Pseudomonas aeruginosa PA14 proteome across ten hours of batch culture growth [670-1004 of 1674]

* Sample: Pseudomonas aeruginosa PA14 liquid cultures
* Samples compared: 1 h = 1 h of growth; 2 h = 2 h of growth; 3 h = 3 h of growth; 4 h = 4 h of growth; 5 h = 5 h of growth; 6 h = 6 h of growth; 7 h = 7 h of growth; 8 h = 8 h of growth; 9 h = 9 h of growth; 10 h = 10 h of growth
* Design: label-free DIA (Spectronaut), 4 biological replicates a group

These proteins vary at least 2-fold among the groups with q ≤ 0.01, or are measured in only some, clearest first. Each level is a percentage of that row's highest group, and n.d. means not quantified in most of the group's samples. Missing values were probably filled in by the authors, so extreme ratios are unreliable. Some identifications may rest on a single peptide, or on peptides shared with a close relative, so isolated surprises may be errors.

Id	Description	1 h	2 h	3 h	4 h	5 h	6 h	7 h	8 h	9 h	10 h
PA14_19290		67	100	100	75	51	48	47	52	50	48
PA14_06120	Putative glutathione S-transferase	49	38	35	44	63	73	83	97	100	75
PA14_61140	Putative oxidoreductase, small subunit	40	100	53	27	28	30	28	26	25	27
PA14_24665	THUMP domain-containing protein	75	100	91	65	52	47	52	44	45	28
PA14_09660	Putative AMP-binding enzyme	26	33	100	83	49	41	40	35	35	27
PA14_61770		100	93	86	62	51	50	45	45	44	46
PA14_63080		49	47	100	39	37	30	29	29	28	34
PA14_72320	Putative spore maturation protein	100	92	87	69	29	29	27	41	31	26
dppB	Di/tripeptide transport system permease protein DppB	33	28	61	100	87	91	87	84	90	78
rimM	Ribosome maturation factor RimM	57	96	100	76	41	40	37	40	39	36
PA14_58300	Putative DNA-binding response regulator	54	43	41	84	89	91	95	98	100	98
trmB	tRNA (guanine-N(7)-)-methyltransferase	63	85	100	71	50	48	39	40	40	42
rpsJ	Small ribosomal subunit protein uS10	100	97	95	63	49	41	35	36	35	39
lysS	Lysine--tRNA ligase	77	100	98	63	52	50	48	46	43	45
PA14_05960		71	100	97	53	59	57	37	43	52	49
PA14_53000	Putative pterin-4-alpha-carbinolamine dehydratase	70	36	37	64	70	79	81	87	100	96
PA14_11270		33	19	22	75	40	64	100	76	59	29
lepA	Elongation factor 4	88	100	95	65	66	58	59	49	45	46
PA14_16950		69	99	100	81	37	43	41	46	46	41
PA14_64000	Putative translation initiation factor SUI1	95	93	100	60	38	29	45	33	31	36
PA14_71820		34	31	43	100	58	50	50	46	40	37
PA14_10500		52	30	23	86	39	65	65	89	100	68
PA14_59845	DUF2845 domain-containing protein	26	36	20	25	31	100	24	24	34	39
tgt	Queuine tRNA-ribosyltransferase	64	100	99	67	69	57	50	50	46	48
PA14_25650		84	100	75	50	48	43	50	43	43	42
PA14_46680		41	77	100	70	37	40	34	36	43	24
PA14_08560		62	98	100	69	50	48	44	47	47	49
PA14_36420	histidine kinase	48	38	38	36	47	53	64	83	88	100
PA14_25560		90	100	94	76	58	55	55	53	49	43
tsaD	tRNA N6-adenosine threonylcarbamoyltransferase	60	100	78	55	44	43	39	39	40	45
PA14_00760	Transmembrane protein	22	18	27	46	100	70	65	50	47	66
PA14_18630		51	44	37	50	86	89	89	90	100	86
PA14_05220	Cysteine synthase B	52	37	43	59	62	69	72	82	100	94
PA14_22120	Tape measure protein N-terminal domain-containing protein	13	11	11	14	100	53	77	16	23	22
PA14_48780	Putative O-methyltransferase	64	46	37	33	45	62	66	91	99	100
PA14_12080		48	100	81	39	32	42	32	31	34	34
PA14_27070	Putative membrane protein	64	32	27	33	52	68	51	79	84	100
PA14_17960		33	32	64	100	38	38	35	40	41	35
PA14_71870		51	96	100	78	46	46	42	46	46	45
PA14_01970	Putative RND efflux transporter	37	37	42	45	62	75	82	88	100	88
PA14_49930	S1 motif domain-containing protein	73	100	86	48	52	46	40	42	35	40
PA14_60490	Putative cytochrome c	29	27	33	100	83	63	52	41	32	29
PA14_46540	phospholipase D	45	37	34	34	75	81	97	100	94	60
cmoB	tRNA U34 carboxymethyltransferase	68	100	95	58	46	41	40	44	44	44
PA14_58850	MOSC domain-containing protein	18	18	25	43	100	67	49	18	40	67
PA14_68080	Putative amino acid ABC transporter, permease protein	30	32	75	100	72	74	70	79	75	80
PA14_47400	Putative sigma-70 factor, ECF subfamily	23	20	22	20	22	23	23	31	54	100
PA14_13740		38	33	59	100	61	52	48	46	46	50
PA14_13780		44	39	41	100	76	67	57	53	50	51
PA14_17490		13	31	19	42	100	76	15	41	39	78
fabA	3-hydroxydecanoyl-[acyl-carrier-protein] dehydratase	71	100	85	52	35	37	42	36	32	31
arnT	Undecaprenyl phosphate-alpha-4-amino-4-deoxy-L-arabinose arabinosyl transferase	65	100	91	55	57	49	46	40	35	18
pth	Peptidyl-tRNA hydrolase	65	89	100	62	34	40	43	41	37	31
PA14_00680	Putative transcriptional regulator, LysR family	43	100	93	69	37	39	44	43	37	33
PA14_72260	Putative acetyltransferase	56	23	15	68	53	42	100	68	54	46
fabB	3-oxoacyl-[acyl-carrier-protein] synthase 1	62	100	97	59	44	45	48	46	43	40
astE	Succinylglutamate desuccinylase	52	47	42	54	77	90	98	100	97	84
PA14_01390	Putative Sco1/SenC family protein	65	36	31	56	69	82	100	100	92	82
PA14_45930	EAL domain-containing protein	48	39	38	51	49	59	65	88	100	73
PA14_27980		56	100	88	54	46	40	41	44	42	45
PA14_39780		60	34	32	31	43	71	56	72	100	57
rpmD	Large ribosomal subunit protein uL30	100	95	87	59	76	50	48	36	31	36
PA14_70600		81	30	32	52	59	60	61	87	88	100
PA14_66090	Putative toluene tolerance protein	64	100	98	63	51	45	43	46	47	44
cpbD	Chitin-binding protein CbpD	29	22	21	20	33	100	31	45	83	69
PA14_58510	Putative transcriptional regulator, AsnC family	19	32	31	50	88	93	84	88	77	100
PA14_23680		100	93	93	72	35	37	57	74	82	77
PA14_30770	Putative transcriptional regulator, AsnC family	43	31	29	43	53	82	61	77	77	100
PA14_51530		38	100	70	75	78	70	60	61	54	54
aspS	Aspartate--tRNA(Asp/Asn) ligase	70	100	100	73	59	56	50	53	52	51
PA14_31810		100	57	37	34	35	40	57	57	63	62
rpsS	Small ribosomal subunit protein uS19	57	99	100	82	46	47	40	36	40	31
tatB	Sec-independent protein translocase protein TatB	100	73	69	72	13	19	15	18	12	7
hscB	Co-chaperone protein HscB homolog	100	70	41	33	37	38	51	56	62	74
accA	Acetyl-coenzyme A carboxylase carboxyl transferase subunit alpha	88	100	99	67	61	54	50	50	49	52
PA14_54170		49	50	70	100	52	49	47	45	43	37
PA14_06970	Putative transcriptional regulator, Cro/CI family	41	35	31	42	70	62	72	83	75	100
PA14_27920		42	90	100	77	31	42	36	50	56	35
PA14_68470	Carbon storage regulator	22	17	27	73	68	100	15	18	19	28
upp	Uracil phosphoribosyltransferase	76	100	93	62	43	44	46	48	50	57
PA14_49470		75	100	97	86	76	60	54	45	39	40
ureD	Urease accessory protein UreD	8	9	9	45	72	100	26	7	11	11
PA14_20760		48	48	34	36	40	60	57	74	84	100
PA14_51220	Probable glycosyl transferase	71	85	100	80	58	47	43	39	38	42
PA14_37510	Methyltransferase domain-containing protein	39	22	27	21	58	54	47	58	76	100
PA14_57840		52	100	70	37	36	62	33	32	55	47
PA14_58080	Putative carbon-nitrogen hydrolase	77	40	32	45	49	62	82	87	100	79
rpiA	Ribose-5-phosphate isomerase A	72	100	84	52	38	41	40	41	43	45
PA14_02450	NAD(P) transhydrogenase subunit alpha part 1	64	45	41	55	68	82	85	88	100	99
PA14_18250		69	83	99	100	69	58	55	47	47	48
pheS	Phenylalanine--tRNA ligase alpha subunit	79	100	98	70	70	59	51	49	48	50
PA14_02190		55	36	35	32	93	82	100	77	56	79
PA14_23360		100	86	87	51	40	38	37	36	36	45
PA14_42390		46	100	85	56	44	42	43	39	40	38
atpD	ATP synthase subunit beta	72	100	85	62	47	46	53	46	44	48
lasA	Protease LasA	54	46	43	40	59	64	67	87	96	100
PA14_10530	Putative transcriptional regulator, GntR family	41	31	30	100	55	80	70	100	95	62
PA14_48040		42	26	25	66	84	100	84	81	86	66
PA14_61170	Putative transmembrane protein	59	97	100	66	30	31	34	25	26	26
PA14_14370	Putative ABC-transporter ATP-binding component	36	43	85	100	69	64	67	73	74	67
PA14_19530		13	15	15	11	11	11	10	49	100	52
PA14_51860	HIT domain-containing protein	84	53	38	41	55	64	73	71	100	83
PA14_35840	Uncharacterized protein PA14_35840	59	51	40	48	85	83	100	86	75	88
PA14_63340	Putative lipoprotein	64	46	39	52	62	67	75	82	85	100
frr	Ribosome-recycling factor	100	98	51	39	39	41	48	39	40	45
PA14_26510		54	95	100	69	64	60	55	49	45	40
PA14_10770	Sensory/regulatory protein RpfC	63	45	47	44	66	79	86	90	100	89
PA14_56510	Lipid/polyisoprenoid-binding YceI-like domain-containing protein	38	31	30	26	31	100	34	31	75	58
PA14_18610		78	81	100	69	54	45	51	46	46	46
PA14_72630		60	92	100	52	46	48	43	33	31	45
PA14_14230	Putative periplasmic transport protein	61	48	50	71	78	86	88	95	100	94
PA14_04510	G domain-containing protein	47	45	42	57	81	87	82	90	90	100
PA14_30830	Putative two-component response regulator	64	40	38	38	52	63	73	99	100	72
gltX	Glutamate--tRNA ligase	52	90	100	88	45	47	42	49	51	38
PA14_36840		55	38	38	36	42	47	59	78	97	100
PA14_03700		33	34	31	27	30	35	30	33	100	72
PA14_40260	Bacterial Ig domain-containing protein	100	25	21	20	30	33	19	26	26	31
PA14_69070		59	45	49	85	81	80	89	95	100	96
PA14_21540		97	100	91	64	52	57	47	56	57	56
accD	Acetyl-coenzyme A carboxylase carboxyl transferase subunit beta	68	100	93	69	38	41	46	44	45	42
dppA2	Di/tripeptide-binding protein 2	45	37	35	32	43	57	48	71	81	100
PA14_38470		41	28	27	71	73	88	94	100	90	60
PA14_04090		28	61	35	24	28	100	22	21	39	25
PA14_09230		28	33	32	24	33	38	54	100	59	49
purA	Adenylosuccinate synthetase	79	100	93	72	59	54	54	53	54	48
PA14_44340		21	18	21	58	100	76	69	62	49	24
PA14_06150	PPM-type phosphatase domain-containing protein	56	51	38	51	53	75	63	91	100	87
PA14_25690		56	97	100	72	56	54	51	47	46	43
PA14_56300		60	87	100	71	59	55	54	49	46	50
PA14_19660		100	72	35	36	21	25	31	34	25	30
PA14_00180		69	87	100	74	53	46	50	45	43	50
PA14_41590		100	52	44	32	44	41	43	42	40	52
PA14_09150		58	45	34	69	56	82	91	100	77	69
PA14_12450	Possible acyl-CoA dehydrogenase	44	31	28	43	52	56	62	77	100	62
PA14_57950	Ribosome hibernation promoting factor	78	44	29	60	58	87	100	94	100	76
ackA	Acetate kinase	30	29	33	100	56	65	62	67	82	59
PA14_26130		43	100	71	75	58	46	39	40	35	39
PA14_38610	Putative short-chain fatty acid transporter	28	16	16	59	82	100	45	35	18	10
PA14_41650		69	96	100	78	82	63	51	48	41	44
PA14_36605	Probable glycosyl hydrolase	56	45	44	43	46	51	58	94	100	91
PA14_05700		57	92	100	70	53	38	26	33	38	33
PA14_65560		53	98	100	75	48	50	44	50	49	42
PA14_16740	Putative carboxyvinyl-carboxyphosphonate phosphorylmutase	74	44	38	42	51	51	76	81	84	100
PA14_49900	Probable outer membrane protein	73	43	37	47	58	66	67	78	83	100
PA14_11010	DUF2218 domain-containing protein	31	37	20	22	62	58	72	69	60	100
PA14_68200		68	48	47	47	52	68	83	95	100	88
PA14_21010	Putative FAD-dependent monooxygenase	34	32	31	100	57	56	51	56	56	52
PA14_46240	Putative mechanosensitive ion channel family protein	56	37	38	36	46	57	63	95	100	80
miaB	tRNA-2-methylthio-N(6)-dimethylallyladenosine synthase	69	94	100	76	54	52	51	46	45	45
PA14_43710	Putative methyl-accepting chemotaxis transducer	97	100	81	54	53	46	47	43	40	49
PA14_21650	Uncharacterized protein	53	97	100	93	76	25	30	31	23	20
PA14_13320		36	28	28	100	54	47	48	37	32	31
PA14_60070	ATP-dependent endonuclease	40	41	51	100	52	48	42	42	36	39
PA14_41020		44	34	50	75	68	75	100	95	89	54
PA14_07860		100	71	66	40	34	34	44	45	45	40
PA14_67440	Formimidoylglutamate deiminase	56	45	43	38	49	53	64	83	100	74
PA14_56670	Transcriptional regulator HTH-type FeoC domain-containing protein	87	32	15	15	47	72	68	66	98	100
PA14_01020	Type VI secretion system contractile sheath large subunit	43	41	57	100	98	84	91	74	71	63
PA14_17250		64	85	100	59	66	52	47	41	38	42
PA14_23070		49	68	100	88	56	48	52	52	52	38
cmoA	Carboxy-S-adenosyl-L-methionine synthase	75	100	97	63	54	50	41	49	48	46
PA14_03950		34	37	37	46	100	80	71	61	56	69
PA14_43850		55	86	100	91	67	57	55	50	47	51
PA14_53010		62	36	42	65	65	69	79	89	100	91
PA14_24740	Uncharacterized protein	100	51	25	61	48	74	75	89	76	78
PA14_07900	Putative permease of ABC transporter	100	22	40	16	9	10	10	9	9	15
PA14_06270		33	27	24	27	35	47	54	77	100	40
PA14_35030	Peptidase M48, Ste24p	47	100	56	29	31	42	29	42	38	13
PA14_16050		70	100	86	33	81	100	59	76	89	86
kdsA	2-dehydro-3-deoxyphosphooctonate aldolase	65	100	87	71	40	45	43	47	50	39
PA14_48860	DNA-3-methyladenine glycosylase I	63	89	100	82	35	48	46	58	64	53
PA14_13350	Immunity protein 52 domain-containing protein	47	33	50	83	84	84	90	100	99	90
PA14_51310		79	100	42	36	29	27	28	28	37	29
PA14_11890	Oxidoreductase	71	44	36	45	44	61	59	80	100	86
PA14_62420	Putative zinc metallopeptidase	53	44	49	59	100	98	97	97	96	81
pyrC	Dihydroorotase	100	66	50	41	37	38	41	38	34	35
PA14_42670	Putative membrane protein	76	100	97	70	49	50	51	53	54	50
PA14_44080	START domain-containing protein	59	41	32	20	32	100	24	22	65	40
PA14_61300	Putative methyl-accepting chemotaxis protein (MCP)	60	46	51	73	73	76	85	86	91	100
PA14_53940		68	48	53	64	83	97	95	97	95	100
PA14_44430	FixH family protein	57	48	42	75	100	94	90	90	91	100
PA14_16320		34	100	52	55	31	36	45	32	31	28
PA14_67650	DUF4124 domain-containing protein	60	76	52	55	46	100	38	35	33	28
PA14_31470	Putative acyl-CoA synthetases (AMP-forming)	50	40	41	52	83	96	86	100	99	75
PA14_00980	FHA domain-containing protein	26	25	28	43	100	67	67	46	39	51
PA14_41190		75	98	100	86	67	57	68	58	50	51
grpE	Protein GrpE	97	100	71	50	38	27	33	27	19	33
PA14_41150	Putative permease of ABC transporter	37	29	35	52	100	94	87	72	62	98
PA14_19310	Putative transmembrane protein	56	35	34	40	52	60	71	82	100	92
tig	Trigger factor	85	100	90	70	64	56	57	50	45	47
PA14_07280		58	90	100	52	51	44	40	43	46	41
PA14_07040		58	100	53	29	33	49	29	31	30	28
PA14_62930		71	100	86	60	48	43	52	44	41	40
PA14_68350		93	41	42	98	74	79	87	92	94	100
PA14_22660	ABC-type transporter, periplasmic component	57	47	47	59	74	71	84	86	84	100
PA14_64920	Putative methyl-accepting chemotaxis protein	85	45	40	42	52	60	63	84	91	100
PA14_48010	2,5-dioxovalerate dehydrogenase	48	12	6	16	100	28	29	20	14	19
PA14_41870		58	39	38	49	57	69	68	81	100	79
PA14_38690		50	43	47	54	65	71	78	98	100	90
rpsP	Small ribosomal subunit protein bS16	73	98	100	80	45	45	41	38	46	29
PA14_43940		85	100	94	70	55	51	52	49	48	50
PA14_67520	DUF3999 domain-containing protein	51	40	52	80	100	91	87	86	84	86
PA14_41130	Putative binding protein component of ABC transporter	55	50	47	42	99	100	87	83	86	80
PA14_16330	WG repeat-containing protein	45	48	79	100	55	47	55	51	47	44
PA14_64470	MOSC domain-containing protein	60	31	26	32	45	55	60	72	72	100
PA14_17610		44	100	67	35	39	44	38	36	40	42
PA14_59630	Pesticin C-terminal domain-containing protein	11	13	13	13	100	53	50	12	12	29
PA14_44020		83	100	90	61	55	56	55	51	47	52
PA14_58060		100	82	63	47	37	39	45	41	40	50
PA14_71450	Lipoprotein	58	100	100	85	49	49	58	52	50	44
PA14_05770		42	30	31	37	59	83	100	92	89	47
PA14_61450	Cupin fold metalloprotein WbuC cupin domain-containing protein	55	100	72	49	45	40	40	36	35	36
PA14_28730	Putative transcriptional regulator	22	31	40	64	60	68	63	86	100	97
PA14_00670	DUF1993 domain-containing protein	78	47	41	50	63	70	74	84	94	100
PA14_09850		29	100	67	52	30	29	28	27	27	24
pnp	Polyribonucleotide nucleotidyltransferase	93	100	87	64	49	49	56	45	42	45
rsmC	Ribosomal RNA small subunit methyltransferase C	79	100	91	69	68	59	62	51	46	53
PA14_57670		55	91	100	84	48	52	55	48	49	48
PA14_42380		50	100	89	58	58	50	47	43	44	39
lolA	Outer-membrane lipoprotein carrier protein	60	90	61	39	46	100	36	38	65	57
PA14_71840	Outer membrane assembly lipoprotein YfiO	42	46	82	100	76	68	65	68	65	61
PA14_03870		100	30	27	32	51	48	51	52	47	71
minE	Cell division topological specificity factor	64	100	65	72	17	28	35	49	62	25
PA14_32280	Immunity protein Imm33 domain-containing protein	66	45	31	32	40	48	59	68	100	61
PA14_10230		100	79	66	27	38	8	8	11	9	11
PA14_25490	Putative tolQ-type transport protein	100	77	62	48	47	46	39	40	40	43
PA14_03610		34	40	100	88	67	52	37	43	39	42
PA14_72520	ribonucleoside-diphosphate reductase	43	29	31	52	62	62	79	90	100	53
PA14_07200	Uncharacterized protein	34	18	16	17	36	24	30	32	43	100
PA14_66680		69	100	79	74	60	57	55	52	54	47
PA14_03490	Putative decarboxylase	100	63	36	41	31	37	66	81	95	73
PA14_01780	Putative nucleoside 2-deoxyribosyltransferase	60	40	36	32	45	62	54	56	84	100
PA14_71030	Putative glycine betaine/L-proline ABC transporter, periplasmic component	28	32	29	25	31	100	25	27	36	32
PA14_24610	Putative hydrolase	44	52	32	20	43	60	38	66	100	79
PA14_15860	Putative NUDIX hydrolase	71	34	29	48	54	38	100	58	57	65
PA14_27500		51	89	100	82	48	49	46	50	52	47
PA14_36180	Putative transcriptional regulator, LysR family	92	100	77	30	26	13	13	12	10	15
PA14_44170	Multifunctional fatty acid oxidation complex subunit alpha	21	41	40	49	100	85	97	71	40	63
PA14_20580		52	35	32	31	34	42	77	95	100	69
PA14_00690	Putative metallo-beta-lactamase	63	55	61	44	47	100	48	35	33	38
PA14_42130	Putative proteasome-type protease	87	42	37	39	52	63	80	92	100	77
PA14_59830	DNA 3'-5' helicase	34	25	30	65	66	94	74	92	100	68
PA14_67040	Putative glutamine transport system permease protein GlnP	64	100	88	60	54	54	52	48	45	39
PA14_67840	Putative ABC-type amino acid transporter	46	39	37	40	54	88	68	89	81	100
PA14_53840	DUF3509 domain-containing protein	100	56	35	38	33	29	27	41	40	38
PA14_34930	Putative phycobiliprotein	16	28	77	100	24	32	20	42	52	49
ndk	Nucleoside diphosphate kinase	100	98	86	63	46	44	53	48	44	49
PA14_49460		61	100	94	65	52	49	49	49	47	43
PA14_69010	UPF0149 protein PA14_69010	62	95	83	100	32	32	46	35	36	33
PA14_66630		31	39	44	77	100	78	67	63	68	68
PA14_19560		22	20	20	18	20	20	18	26	100	38
PA14_66290		64	100	86	71	59	56	57	54	51	45
PA14_51840	Probable cold-shock protein	92	100	92	64	64	57	55	47	43	47
PA14_34850	Putative tRNA synthase	62	43	42	44	64	69	82	96	98	100
PA14_46920		38	34	35	62	60	74	79	98	100	60
PA14_41090		100	96	74	39	44	40	39	41	39	38
PA14_04330	Putative integral membrane protein	13	12	13	15	63	48	82	61	12	100
PA14_16210	YaeQ family protein	54	100	63	45	43	40	41	41	39	45
dtd	D-aminoacyl-tRNA deacylase	37	32	21	31	65	82	100	69	60	37
lpxB	Lipid-A-disaccharide synthase	65	89	100	69	49	44	44	44	43	42
PA14_08160		68	100	43	35	50	31	31	42	24	25
PA14_63130	DUF155 domain-containing protein	100	63	53	40	41	44	41	35	34	40
PA14_67450		48	46	49	54	72	96	86	100	96	83
PA14_04780	Putative oxidoreductase, GMC family	45	41	51	66	100	77	74	62	50	45
atpA	ATP synthase subunit alpha	80	100	88	68	47	47	51	52	50	54
PA14_68460	Uncharacterized protein	69	100	71	48	58	49	41	38	36	41
PA14_30650		73	49	46	50	59	67	75	92	100	99
engB	Probable GTP-binding protein EngB	56	100	90	62	45	43	45	54	55	33
PA14_01010	Type VI secretion system contractile sheath small subunit	40	34	44	100	69	61	60	50	51	44
PA14_52750		83	93	100	71	53	49	56	51	49	52
metN2	Methionine import ATP-binding protein MetN 2	65	90	100	73	63	57	51	46	48	50
PA14_58270	DUF2138 domain-containing protein	53	49	75	100	95	82	93	76	76	73
PA14_48610	asparagine synthase (glutamine-hydrolyzing)	30	30	30	25	59	77	100	79	63	65
PA14_18300	UDP-glucose 6-dehydrogenase	57	91	100	68	46	40	39	41	40	35
PA14_44370		50	95	100	88	39	39	42	43	41	36
PA14_24440	Putative lipoprotein	28	25	23	42	100	76	33	55	40	24
PA14_70160		79	72	54	46	53	62	72	77	100	93
PA14_42340		57	100	66	51	57	45	47	41	40	46
thiI	tRNA sulfurtransferase	77	100	91	65	64	56	52	52	48	49
hemF	Oxygen-dependent coproporphyrinogen-III oxidase	40	62	64	100	78	71	65	59	61	53
PA14_04100	DUF4399 domain-containing protein	90	100	37	18	21	70	23	21	28	36
PA14_18260		55	77	94	100	79	64	47	47	43	35
PA14_16510		100	100	99	70	61	54	52	50	49	55
PA14_44350		51	44	41	89	100	87	84	82	89	67
kynB	Kynurenine formamidase	29	32	47	55	66	71	100	66	83	78
PA14_25400		71	50	44	63	81	89	89	96	100	76
PA14_01940	Putative RND efflux membrane fusion protein	61	43	51	53	68	70	84	86	84	100
PA14_35790	Putative homospermidine synthase	42	37	38	76	100	84	69	63	63	53
PA14_40350	Putative DNA helicase	49	27	24	24	100	77	87	53	47	46
PA14_51770		41	100	72	83	29	29	40	51	48	22
PA14_28820	Tellurite resistance protein TerB	48	48	55	100	97	75	67	61	52	47
PA14_56550	Acyl-CoA dehydrogenase	56	40	32	54	63	62	87	83	100	84
PA14_58580	PKHD-type hydroxylase PA14_58580	49	47	43	29	32	34	42	61	100	70
PA14_23700	Transcriptional regulator, LysR family	40	64	100	92	38	48	41	42	49	46
PA14_49200		48	49	45	30	14	37	100	60	57	37
PA14_04070	DUF523 domain-containing protein	43	36	35	33	46	65	99	93	84	100
PA14_05340		43	72	81	100	38	36	53	56	52	35
PA14_50560		52	43	75	100	92	88	90	87	90	79
PA14_05460		54	100	96	84	61	62	61	57	59	45
PA14_06870		35	33	49	100	66	65	56	63	77	64
PA14_25040	Universal stress protein	100	40	32	35	54	65	100	85	92	69
PA14_35370		44	30	37	57	49	52	54	56	76	100
PA14_23650		58	42	39	57	53	68	87	100	100	88
PA14_04580		43	100	63	66	63	55	57	48	49	33
PA14_55840	DUF3613 domain-containing protein	28	22	26	23	25	65	96	91	100	54
atpF	ATP synthase subunit b	100	84	76	55	53	50	48	46	38	51
PA14_53290		100	45	30	24	38	38	50	58	77	97
PA14_52800		50	30	84	100	68	64	67	70	71	60
PA14_42140	Putative transglutaminase-like domain protein	32	30	24	45	77	83	83	100	25	59
PA14_43030	Type VI secretion system contractile sheath large subunit	45	45	43	71	100	63	51	45	41	41
PA14_68720	Thioesterase domain-containing protein	69	100	69	33	33	33	38	32	31	27
xpt	Xanthine phosphoribosyltransferase	48	100	82	54	53	49	47	46	45	37
PA14_16580	Flavohemoglobin expression-modulating QEGLA motif protein	66	46	45	54	80	90	96	99	92	100
PA14_16140	DUF2170 family protein	21	54	87	100	62	71	68	66	69	43
PA14_35170		24	30	31	45	81	49	79	75	73	100
PA14_19020	Uncharacterized protein	7	5	5	11	5	100	5	5	100	6
pyrH	Uridylate kinase	63	100	86	63	53	49	47	48	46	46
PA14_09350		100	24	25	21	26	23	31	55	97	84
tuf1	Elongation factor Tu	79	100	84	60	51	50	54	51	48	51
PA14_70360	DUF4124 domain-containing protein	40	64	43	32	38	100	31	32	34	27
PA14_64490	Rho termination factor-like N-terminal domain-containing protein	51	34	39	36	57	69	74	76	74	100
PA14_12900	Histone-like protein HU form N	100	85	93	65	34	49	59	54	53	61
PA14_44030		63	100	93	73	60	59	63	59	53	45
arnC	Undecaprenyl-phosphate 4-deoxy-4-formamido-L-arabinose transferase	60	100	65	63	53	49	43	38	41	42
PA14_53230	Probable oxidoreductase	52	44	45	55	64	76	82	89	100	92
PA14_10820	Putative HDIG domain protein	34	33	32	32	47	66	48	100	97	82
PA14_61250		73	99	100	78	85	63	48	44	46	41
PA14_51090	Probable short-chain dehydrogenase	44	43	47	65	84	93	90	100	98	100
PA14_67750		65	100	83	61	45	46	53	39	34	33
PA14_41570		100	52	50	43	50	55	73	63	60	73
PA14_00860	Putative ATP-binding component of ABC transporter	28	29	16	37	55	70	100	62	44	55
PA14_66200		56	97	100	95	52	56	48	57	55	54
PA14_05280	Putative pre-16S rRNA nuclease	86	100	83	62	29	31	26	52	64	45
nqrA	Na(+)-translocating NADH-quinone reductase subunit A	71	100	99	78	50	50	52	51	53	54
nadA	Quinolinate synthase	72	100	80	64	48	47	47	48	50	51